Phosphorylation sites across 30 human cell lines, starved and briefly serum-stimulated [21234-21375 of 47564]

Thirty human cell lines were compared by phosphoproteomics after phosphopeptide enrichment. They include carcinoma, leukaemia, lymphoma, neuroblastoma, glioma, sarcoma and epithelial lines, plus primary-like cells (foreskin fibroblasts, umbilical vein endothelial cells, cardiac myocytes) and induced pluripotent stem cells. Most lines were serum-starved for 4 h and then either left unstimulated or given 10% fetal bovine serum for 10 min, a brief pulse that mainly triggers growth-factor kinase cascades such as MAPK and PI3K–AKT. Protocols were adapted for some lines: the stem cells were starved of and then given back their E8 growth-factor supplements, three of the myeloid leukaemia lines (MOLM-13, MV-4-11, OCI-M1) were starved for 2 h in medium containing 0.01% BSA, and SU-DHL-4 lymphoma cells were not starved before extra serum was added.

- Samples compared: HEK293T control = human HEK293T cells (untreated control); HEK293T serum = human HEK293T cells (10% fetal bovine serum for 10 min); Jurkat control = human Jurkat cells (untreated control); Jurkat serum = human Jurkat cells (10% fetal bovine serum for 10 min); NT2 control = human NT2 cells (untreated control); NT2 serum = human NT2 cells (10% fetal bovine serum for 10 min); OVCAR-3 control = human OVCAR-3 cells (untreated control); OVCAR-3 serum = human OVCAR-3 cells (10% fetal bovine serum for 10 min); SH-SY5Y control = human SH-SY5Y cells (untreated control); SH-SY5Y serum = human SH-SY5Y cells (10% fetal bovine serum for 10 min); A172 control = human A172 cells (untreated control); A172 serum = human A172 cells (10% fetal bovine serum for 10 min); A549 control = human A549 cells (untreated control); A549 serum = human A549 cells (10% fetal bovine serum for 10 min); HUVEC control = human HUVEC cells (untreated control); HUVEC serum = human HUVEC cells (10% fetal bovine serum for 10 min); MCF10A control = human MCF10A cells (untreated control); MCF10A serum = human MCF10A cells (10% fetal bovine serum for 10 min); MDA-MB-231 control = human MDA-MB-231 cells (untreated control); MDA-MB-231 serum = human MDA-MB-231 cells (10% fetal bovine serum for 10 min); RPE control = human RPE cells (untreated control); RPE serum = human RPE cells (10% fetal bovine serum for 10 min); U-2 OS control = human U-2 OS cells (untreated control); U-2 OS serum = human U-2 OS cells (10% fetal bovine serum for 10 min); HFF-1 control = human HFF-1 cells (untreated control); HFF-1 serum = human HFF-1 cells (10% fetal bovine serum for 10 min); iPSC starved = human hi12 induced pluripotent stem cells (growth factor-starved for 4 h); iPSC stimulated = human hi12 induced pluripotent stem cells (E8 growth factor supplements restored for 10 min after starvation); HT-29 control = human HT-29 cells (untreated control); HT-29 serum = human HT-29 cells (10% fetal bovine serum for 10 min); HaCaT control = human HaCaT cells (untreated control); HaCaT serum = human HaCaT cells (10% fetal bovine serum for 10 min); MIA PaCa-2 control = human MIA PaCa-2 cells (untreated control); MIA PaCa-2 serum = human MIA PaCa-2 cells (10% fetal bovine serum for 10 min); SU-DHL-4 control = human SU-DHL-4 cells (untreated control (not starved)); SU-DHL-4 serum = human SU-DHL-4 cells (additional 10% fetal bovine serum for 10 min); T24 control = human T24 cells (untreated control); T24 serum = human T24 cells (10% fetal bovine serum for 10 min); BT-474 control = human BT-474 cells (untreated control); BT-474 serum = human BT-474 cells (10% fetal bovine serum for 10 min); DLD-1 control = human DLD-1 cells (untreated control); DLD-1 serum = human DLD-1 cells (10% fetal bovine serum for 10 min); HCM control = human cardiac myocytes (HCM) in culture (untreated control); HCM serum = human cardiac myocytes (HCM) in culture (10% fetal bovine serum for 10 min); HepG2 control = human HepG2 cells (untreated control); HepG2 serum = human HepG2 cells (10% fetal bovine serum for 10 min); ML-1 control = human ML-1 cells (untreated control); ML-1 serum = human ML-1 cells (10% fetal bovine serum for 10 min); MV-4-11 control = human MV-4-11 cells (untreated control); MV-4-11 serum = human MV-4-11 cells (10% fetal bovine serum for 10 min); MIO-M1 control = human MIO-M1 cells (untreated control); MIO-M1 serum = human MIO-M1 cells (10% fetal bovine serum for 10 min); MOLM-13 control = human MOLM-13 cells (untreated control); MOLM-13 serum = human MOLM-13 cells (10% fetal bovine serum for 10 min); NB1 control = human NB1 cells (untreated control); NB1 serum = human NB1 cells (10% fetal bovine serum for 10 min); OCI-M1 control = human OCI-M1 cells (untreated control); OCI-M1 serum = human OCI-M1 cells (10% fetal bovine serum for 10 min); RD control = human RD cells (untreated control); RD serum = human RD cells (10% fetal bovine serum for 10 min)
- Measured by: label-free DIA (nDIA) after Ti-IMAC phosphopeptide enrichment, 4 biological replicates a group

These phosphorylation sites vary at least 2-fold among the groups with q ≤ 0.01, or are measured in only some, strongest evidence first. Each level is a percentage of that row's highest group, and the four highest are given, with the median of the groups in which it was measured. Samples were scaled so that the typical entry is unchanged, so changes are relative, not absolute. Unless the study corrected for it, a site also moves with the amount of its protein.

MAP1B S1512 [P46821]: MIO-M1 serum (100), MIO-M1 control (79), HCM serum (50), A172 serum (50), median of 24 (5); VAMP8 T54 [Q9BV40]: OCI-M1 control (100), OCI-M1 serum (100), MDA-MB-231 control (22), MDA-MB-231 serum (21), median of 18 (7); TBKBP1 S534 [A7MCY6]: OCI-M1 serum (100), iPSC stimulated (95), U-2 OS control (83), OCI-M1 control (74), median of 30 (10); TNKS1BP1 S601 [Q9C0C2]: MCF10A serum (100), HaCaT control (96), MCF10A control (95), HaCaT serum (93), median of 60 (34); ZMYM3 S8 [Q14202]: NT2 serum (100), U-2 OS serum (69), iPSC stimulated (58), NB1 control (52), median of 48 (31); EP400 S165 [Q96L91]: U-2 OS serum (100), MOLM-13 control (88), MOLM-13 serum (74), MV-4-11 serum (70), median of 26 (54); NFATC2IP S201 [Q8NCF5]: HEK293T control (100), HEK293T serum (89), iPSC starved (86), MDA-MB-231 control (65), median of 42 (25); MICAL3 S1143 [Q7RTP6]: U-2 OS serum (100), U-2 OS control (49), SU-DHL-4 serum (18), SU-DHL-4 control (12), median of 28 (2); PML S518 [P29590]: HUVEC control (100), ML-1 control (97), A172 control (86), RPE control (84), median of 60 (30); PLCB1 S887 [Q9NQ66]: NB1 serum (100), ML-1 serum (45), HFF-1 serum (39), ML-1 control (33), median of 20 (14); ZNF827 S689 [Q17R98]: SH-SY5Y serum (100), NB1 serum (84), A172 serum (82), A172 control (81), median of 44 (33); SH2D5 S12 [Q6ZV89]: OCI-M1 control (100), HFF-1 serum (91), HFF-1 control (76), T24 control (67), median of 30 (17); SH3PXD2B S142 [A1X283]: iPSC starved (100), iPSC stimulated (91), NT2 serum (45), RD control (42), median of 26 (19); STX10 S134 [O60499]: DLD-1 serum (100), MIA PaCa-2 serum (89), DLD-1 control (74), SU-DHL-4 control (73), median of 58 (29); TNK2 S102 [Q07912]: MIO-M1 control (100), RPE control (69), ML-1 control (68), MIO-M1 serum (33), median of 20 (12); ATRX S1996 [P46100]: NT2 control (100), iPSC starved (98), iPSC stimulated (94), MIA PaCa-2 serum (86), median of 58 (44); NACA S610 [E9PAV3]: RD serum (100), RD control (85), NB1 serum (3), NB1 control (<1); GPRIN3 T581 [Q6ZVF9]: A549 serum (100), A549 control (78), ML-1 control (4), HUVEC serum (3), median of 10 (<1); SYNPO Y868 [Q8N3V7]: RPE serum (100), RPE control (79), HCM control (18), HCM serum (12), median of 8 (8); TUBB4B T219 [P68371]: MOLM-13 control (100), MOLM-13 serum (60), SU-DHL-4 control (55), RD control (55), median of 10 (39); NCKIPSD T181 [Q9NZQ3]: T24 control (100), RPE control (86), MDA-MB-231 control (85), MIO-M1 control (72), median of 60 (35); RFX7 S1178 [Q2KHR2]: OCI-M1 serum (100), OCI-M1 control (99), MV-4-11 serum (88), MV-4-11 control (84), median of 60 (41); EPB41L2 S58 [O43491]: HFF-1 control (100), HFF-1 serum (80), HepG2 serum (56), HepG2 control (55), median of 52 (11); SPRY2 S118 [O43597]: RD serum (100), RD control (96), NT2 control (55), MDA-MB-231 control (40), median of 16 (10); SEPTIN7 S334 [Q16181]: HaCaT serum (100), HaCaT control (92), SH-SY5Y control (92), NT2 control (85), median of 60 (35); EPB41L1 S541 [Q9H4G0]: HaCaT control (100), HT-29 control (21), HT-29 serum (20), DLD-1 control (20), median of 16 (15); HNRNPU S4 [Q00839]: NT2 control (100), HEK293T control (90), SH-SY5Y control (77), HaCaT control (62), median of 60 (16); PPM1G S527 [O15355]: U-2 OS serum (100), OVCAR-3 serum (88), Jurkat control (47), MV-4-11 serum (30), median of 50 (8); CASC3 S148 [O15234]: HaCaT control (100), Jurkat control (96), HaCaT serum (92), SU-DHL-4 serum (92), median of 60 (18).
COPG1 S12 [Q9Y678]: RD serum (100), RD control (96), HFF-1 control (85), BT-474 control (82), median of 58 (36); RPSA T97 [P08865]: MOLM-13 serum (100), MOLM-13 control (85), MV-4-11 serum (25), Jurkat serum (23), median of 12 (16); CAVIN1 S175 [Q6NZI2]: HFF-1 control (100), HFF-1 serum (69), HCM serum (32), HCM control (30), median of 14 (21); MAVS S253 [Q7Z434]: HCM control (100), HCM serum (69), BT-474 control (28), MDA-MB-231 serum (27), median of 12 (17); CCDC124 S122 [Q96CT7]: HUVEC serum (100), HUVEC control (90), HEK293T serum (73), HEK293T control (65), median of 52 (13); UBA1 S24 [P22314]: SU-DHL-4 control (100), HEK293T serum (68), SU-DHL-4 serum (65), HT-29 control (58), median of 60 (21); MAP4 S742 [P27816]: MIO-M1 control (100), BT-474 control (37), HCM control (35), ML-1 serum (35), median of 22 (17); CIC Y1566 [Q96RK0]: MIO-M1 serum (100), ML-1 serum (95), HepG2 control (76), ML-1 control (74), median of 12 (35); NUP214 S1963 [P35658]: iPSC starved (100), BT-474 control (95), BT-474 serum (92), OVCAR-3 control (92), median of 58 (53); PRRC2C T2673 [Q9Y520]: HFF-1 control (100), MIO-M1 control (81), NB1 control (79), HCM control (78), median of 60 (35); TBC1D10B S111 [Q4KMP7]: MIA PaCa-2 serum (100), NB1 serum (96), HCM serum (93), NB1 control (85), median of 58 (38); EEF1E1 S8 [O43324]: iPSC starved (100), iPSC stimulated (98), HEK293T control (96), HEK293T serum (94), median of 50 (28); CARD11 S466 [Q9BXL7]: HUVEC control (100), HUVEC serum (87), A172 control (55), A172 serum (49), median of 20 (12); TRIM8 S321 [Q9BZR9]: OCI-M1 control (100), Jurkat control (100), Jurkat serum (95), OCI-M1 serum (93), median of 34 (30); CRTC3 S443 [Q6UUV7]: HFF-1 serum (100), HCM control (62), U-2 OS serum (61), RPE serum (54), median of 54 (23); LRRC42 S52 [Q9Y546]: MIO-M1 serum (100), HCM control (56), ML-1 serum (45), RD control (44), median of 26 (17); PHRF1 S915 [Q9P1Y6]: HUVEC serum (100), HUVEC control (80), RPE serum (78), A549 serum (76), median of 60 (46); SCML2 T20 [Q9UQR0]: Jurkat control (100), HEK293T control (97), SU-DHL-4 serum (94), HEK293T serum (94), median of 16 (16); DES S68 [P17661]: RD serum (100), RD control (88), HCM serum (<1), iPSC stimulated (<1), median of 6 (<1); MARF1 S1571 [Q9Y4F3]: A549 control (100), RPE control (95), HFF-1 control (90), HepG2 control (84), median of 60 (42); PPARG S112 [P37231]: HT-29 serum (100), HT-29 control (93), HaCaT control (77), T24 serum (66), median of 16 (11); WASF2 S308 [Q9Y6W5]: Jurkat control (100), MIA PaCa-2 serum (92), Jurkat serum (84), MOLM-13 serum (80), median of 60 (37); PI4K2A S47 [Q9BTU6]: HCM serum (100), HCM control (89), A172 control (76), MDA-MB-231 control (73), median of 60 (32); PI4K2A S51 [Q9BTU6]: HCM serum (100), HCM control (89), A172 control (76), MDA-MB-231 control (73), median of 60 (32); ZC3H13 S643 [Q5T200]: SU-DHL-4 control (100), MIA PaCa-2 serum (98), HaCaT control (94), SU-DHL-4 serum (93), median of 44 (21); PCBP2 Y182 [Q15366]: RD control (100), RPE control (77), SU-DHL-4 serum (40), HaCaT control (36), median of 50 (13); SRSF7 S192 [Q16629]: SU-DHL-4 control (100), Jurkat serum (84), SU-DHL-4 serum (79), Jurkat control (71), median of 60 (14); SNW1 S190 [Q13573]: OVCAR-3 control (100), OVCAR-3 serum (96), T24 control (71), HEK293T control (52), median of 40 (19); SECISBP2L T914 [Q93073]: MIO-M1 serum (100), MIO-M1 control (95), T24 control (77), BT-474 control (63), median of 42 (25).
EML4 Y226 [Q9HC35]: HepG2 control (100), HepG2 serum (82), NB1 control (9), NB1 serum (9), median of 8 (6); NCOR1 S2337 [O75376]: MV-4-11 control (100), HT-29 control (93), MIA PaCa-2 serum (89), HT-29 serum (89), median of 60 (46); FILIP1L S594 [Q4L180]: MIO-M1 serum (100), HCM control (91), HepG2 control (86), HepG2 serum (68), median of 18 (8); NAP1L4 S7 [Q99733]: NT2 serum (100), NT2 control (80), iPSC stimulated (61), DLD-1 serum (61), median of 60 (28); AHDC1 S896 [Q5TGY3]: HFF-1 control (100), HFF-1 serum (87), RPE control (84), RPE serum (80), median of 60 (31); DEPDC5 S1530 [O75140]: MV-4-11 serum (100), MV-4-11 control (100), ML-1 control (96), ML-1 serum (95), median of 56 (23); MICALL1 S578 [Q8N3F8]: HUVEC control (100), HaCaT control (90), HEK293T control (87), MCF10A control (79), median of 60 (26); VCP S7 [P55072]: BT-474 control (100), BT-474 serum (94), HUVEC control (42), HFF-1 control (35), median of 60 (18); LATS1 S464 [O95835]: HEK293T control (100), HEK293T serum (96), MIA PaCa-2 serum (62), RPE serum (62), median of 60 (37); ABCC1 S915 [P33527]: ML-1 serum (100), A549 control (97), HUVEC serum (83), HFF-1 serum (81), median of 60 (22); VPS50 S498 [Q96JG6]: Jurkat control (100), SU-DHL-4 serum (89), SU-DHL-4 control (88), MIO-M1 control (79), median of 48 (42); TBC1D10C S438 [Q8IV04]: SU-DHL-4 control (100), SU-DHL-4 serum (82), ML-1 serum (59), ML-1 control (53), median of 12 (10); RASAL2 S708 [Q9UJF2]: iPSC stimulated (100), U-2 OS control (88), A172 control (77), iPSC starved (73), median of 30 (11); KIF26A S870 [Q9ULI4]: NB1 control (100), NB1 serum (91), SH-SY5Y serum (64), SH-SY5Y control (50), median of 12 (12); NUSAP1 S255 [Q9BXS6]: T24 control (100), OVCAR-3 control (75), HaCaT serum (67), HT-29 serum (58), median of 32 (29); CCDC120 S498 [Q96HB5]: HT-29 control (100), HaCaT control (86), HT-29 serum (75), U-2 OS control (71), median of 34 (13); PABPC1 S315 [P11940]: MOLM-13 serum (100), MOLM-13 control (94), HepG2 serum (72), SU-DHL-4 control (72), median of 58 (25); ARMCX2 T225 [Q7L311]: ML-1 serum (100), MIO-M1 serum (39), ML-1 control (25), NB1 serum (24), median of 12 (6); ZDHHC5 S554 [Q9C0B5]: HaCaT control (100), HaCaT serum (89), HFF-1 control (88), MCF10A control (88), median of 60 (35); HOXB4 S116 [P17483]: ML-1 control (100), Jurkat serum (81), RD control (48), Jurkat control (46), median of 22 (25); RPP25L S16 [Q8N5L8]: A172 control (100), RPE control (89), DLD-1 control (86), MV-4-11 serum (76), median of 52 (30); SLC4A10 S280 [Q6U841]: SU-DHL-4 control (100), SU-DHL-4 serum (76), MIA PaCa-2 serum (31), MIA PaCa-2 control (28), median of 16 (10); GAB1 S266 [Q13480]: HCM serum (100), HCM control (90), MIO-M1 serum (63), HepG2 serum (63), median of 52 (29); DIP2B Y52 [Q9P265]: Jurkat control (100), Jurkat serum (62), OVCAR-3 control (54), A172 serum (51), median of 38 (16); SPR S103 [P35270]: HT-29 control (100), HT-29 serum (96), HFF-1 control (78), A172 control (72), median of 58 (39); SCNM1 S183 [Q9BWG6]: NT2 control (100), OCI-M1 serum (93), NT2 serum (92), OCI-M1 control (73), median of 60 (20); LIN7A S130 [O14910]: NT2 control (100), U-2 OS control (82), U-2 OS serum (63), A172 control (62), median of 38 (21); NACA T1247 [E9PAV3]: RD control (100), RD serum (69), NB1 serum (18), NT2 serum (11), median of 8 (7); TUT7 S172 [Q5VYS8]: OVCAR-3 control (100), OVCAR-3 serum (90), OCI-M1 serum (84), A549 control (81), median of 58 (34).
MAP6 S812 [Q96JE9]: A172 serum (100), A172 control (93), NB1 serum (53), NB1 control (45), median of 12 (4); DPYSL3 S259 [Q14195]: HFF-1 control (100), A172 serum (95), A172 control (89), HFF-1 serum (80), median of 24 (49); TASOR2 S1025 [Q5VWN6]: SU-DHL-4 serum (100), SU-DHL-4 control (98), SH-SY5Y serum (73), SH-SY5Y control (69), median of 60 (37); MARK2 T208 [Q7KZI7]: BT-474 control (100), BT-474 serum (100), HCM control (92), ML-1 serum (90), median of 60 (42); STARD7 S235 [Q9NQZ5]: MCF10A control (100), MCF10A serum (64), ML-1 control (61), ML-1 serum (49), median of 16 (8); ARHGEF7 S257 [Q14155]: SU-DHL-4 control (100), SU-DHL-4 serum (56), HT-29 control (54), T24 control (50), median of 30 (15); SRRM2 S1318 [Q9UQ35]: A549 control (100), A549 serum (76), HepG2 serum (68), HepG2 control (66), median of 60 (40); HSPA8 S153 [P11142]: Jurkat control (100), MOLM-13 serum (77), Jurkat serum (39), MV-4-11 control (36), median of 36 (7); LIMA1 S609 [Q9UHB6]: MIO-M1 control (100), MIO-M1 serum (91), HFF-1 control (76), HaCaT control (74), median of 60 (26); EIF3F S258 [O00303]: Jurkat control (100), Jurkat serum (86), OCI-M1 control (78), SH-SY5Y control (73), median of 60 (28); PXDC1 S150 [Q5TGL8]: OVCAR-3 control (100), MIO-M1 control (95), T24 control (85), OVCAR-3 serum (76), median of 26 (13); BMPR2 S757 [Q13873]: HUVEC serum (100), HUVEC control (74), HFF-1 serum (50), ML-1 serum (35), median of 24 (3); ARHGEF2 S629 [Q92974]: MOLM-13 control (100), MOLM-13 serum (95), OCI-M1 control (79), OCI-M1 serum (69), median of 22 (8); PARD3 Y451 [Q8TEW0]: HCM serum (100), HepG2 serum (56), ML-1 serum (56), iPSC starved (41), median of 40 (16); SPINDOC S82 [Q9BUA3]: NT2 serum (100), NT2 control (79), SH-SY5Y control (67), SH-SY5Y serum (65), median of 60 (19); RWDD2B S173 [P57060]: NT2 serum (100), NT2 control (91), OVCAR-3 serum (68), DLD-1 control (65), median of 12 (63); C16orf86 Y316 [Q6ZW13]: ML-1 control (100), ML-1 serum (82), HFF-1 control (69), HepG2 serum (59), median of 32 (13); ZNF79 S158 [Q15937]: BT-474 serum (100), Jurkat serum (83), SH-SY5Y control (55), SH-SY5Y serum (48), median of 22 (17); TNK1 S468 [Q13470]: HaCaT control (100), HaCaT serum (35), HT-29 control (16), OVCAR-3 control (3), median of 8 (2); NEK1 S1052 [Q96PY6]: HCM control (100), RPE control (91), HFF-1 control (75), MIO-M1 control (74), median of 60 (30); TNRC6B S385 [Q9UPQ9]: T24 serum (100), HFF-1 serum (95), OVCAR-3 serum (33), T24 control (27), median of 34 (8); FLNA S2224 [P21333]: MIO-M1 control (100), HUVEC control (92), HUVEC serum (89), MIO-M1 serum (80), median of 12 (24); TACC1 T250 [O75410]: A549 control (100), A549 serum (95), DLD-1 control (71), DLD-1 serum (49), median of 24 (17); ABCA7 S2133 [Q8IZY2]: ML-1 serum (100), ML-1 control (95), RPE control (33), MIA PaCa-2 serum (31), median of 26 (11); MAML1 S932 [Q92585]: NB1 control (100), NB1 serum (73), ML-1 control (55), SH-SY5Y control (53), median of 36 (27); FNBP1L Y506 [Q5T0N5]: NB1 serum (100), BT-474 control (91), NB1 control (88), DLD-1 control (84), median of 26 (26); EFTUD2 S950 [Q15029]: A172 control (100), A549 control (94), SU-DHL-4 control (71), U-2 OS control (58), median of 30 (26); MTMR2 S174 [Q13614]: iPSC stimulated (100), iPSC starved (96), HUVEC serum (67), HUVEC control (62), median of 42 (21); EXOC8 S399 [Q8IYI6]: U-2 OS control (100), A172 control (100), MDA-MB-231 control (100), MDA-MB-231 serum (82), median of 44 (26).
GPR39 S427 [O43194]: BT-474 serum (100), BT-474 control (84), A549 control (60), MDA-MB-231 control (48), median of 26 (16); MACF1 S7217 [Q9UPN3]: HUVEC serum (100), RD control (58), RD serum (56), HUVEC control (47), median of 28 (12); DENND4A S1015 [Q7Z401]: MOLM-13 serum (100), MV-4-11 serum (99), MV-4-11 control (95), MOLM-13 control (94), median of 60 (30); UTP14C T508 [Q5TAP6]: MIA PaCa-2 serum (100), MIA PaCa-2 control (99), iPSC starved (40), MOLM-13 serum (36), median of 20 (21); AKAP8 S685 [O43823]: U-2 OS serum (100), U-2 OS control (73), SU-DHL-4 serum (72), NT2 serum (68), median of 42 (30); MTMR14 S624 [Q8NCE2]: iPSC stimulated (100), SU-DHL-4 control (77), SU-DHL-4 serum (74), T24 serum (70), median of 40 (25); HDGF S165 [P51858]: HT-29 serum (100), MIA PaCa-2 serum (99), HaCaT control (93), HT-29 control (92), median of 60 (20); TOMM34 S93 [Q15785]: SU-DHL-4 control (100), MOLM-13 control (97), MOLM-13 serum (95), SU-DHL-4 serum (66), median of 14 (29); DAP3 S220 [P51398]: HepG2 control (100), HepG2 serum (78), OCI-M1 serum (60), OCI-M1 control (39), median of 24 (14); PHRF1 S1359 [Q9P1Y6]: OVCAR-3 control (100), OVCAR-3 serum (95), MIA PaCa-2 control (45), HaCaT serum (45), median of 38 (16); ARID5B Y708 [Q14865]: HaCaT serum (100), T24 control (13), HaCaT control (11), T24 serum (7), median of 14 (2); OSBPL10 S54 [Q9BXB5]: U-2 OS serum (100), U-2 OS control (51), ML-1 control (45), HaCaT serum (26), median of 12 (8); NFRKB S228 [Q6P4R8]: HT-29 control (100), HepG2 serum (98), HT-29 serum (97), MV-4-11 serum (91), median of 58 (41); TTYH3 Y501 [Q9C0H2]: MOLM-13 control (100), MOLM-13 serum (74), HUVEC serum (73), HUVEC control (43), median of 8 (12); DYNC1H1 S4368 [Q14204]: HUVEC control (100), HCM serum (98), MCF10A control (93), HUVEC serum (89), median of 60 (33); NUP153 S330 [P49790]: SH-SY5Y control (100), SH-SY5Y serum (80), A549 control (53), ML-1 control (50), median of 34 (16); PREX1 S1179 [Q8TCU6]: BT-474 control (100), MV-4-11 serum (99), BT-474 serum (93), MV-4-11 control (87), median of 6 (87); WTIP S29 [A6NIX2]: T24 serum (100), T24 control (89), MIA PaCa-2 control (88), RPE control (46), median of 24 (11); PLEKHG1 S512 [Q9ULL1]: SU-DHL-4 serum (100), OVCAR-3 serum (88), SU-DHL-4 control (83), OVCAR-3 control (77), median of 14 (18); ZC3HAV1 S284 [Q7Z2W4]: SU-DHL-4 serum (100), HUVEC serum (96), HUVEC control (86), MIA PaCa-2 serum (82), median of 60 (34); HNRNPC S238 [P07910]: SU-DHL-4 serum (100), SU-DHL-4 control (65), OVCAR-3 serum (58), MIA PaCa-2 control (50), median of 16 (21); SAFB S604 [Q15424]: SU-DHL-4 serum (100), SU-DHL-4 control (88), HEK293T serum (77), MV-4-11 control (77), median of 60 (34); AGAP1 S521 [Q9UPQ3]: HT-29 control (100), T24 control (74), HT-29 serum (61), HCM control (56), median of 54 (19); LRRFIP2 S328 [Q9Y608]: HFF-1 control (100), HFF-1 serum (95), A172 serum (49), A172 control (46), median of 60 (16); ADD1 S532 [P35611]: HFF-1 control (100), HT-29 control (81), HCM control (74), HT-29 serum (59), median of 36 (15); SZT2 S1209 [Q5T011]: ML-1 serum (100), HCM serum (85), RD serum (80), MV-4-11 serum (77), median of 60 (32).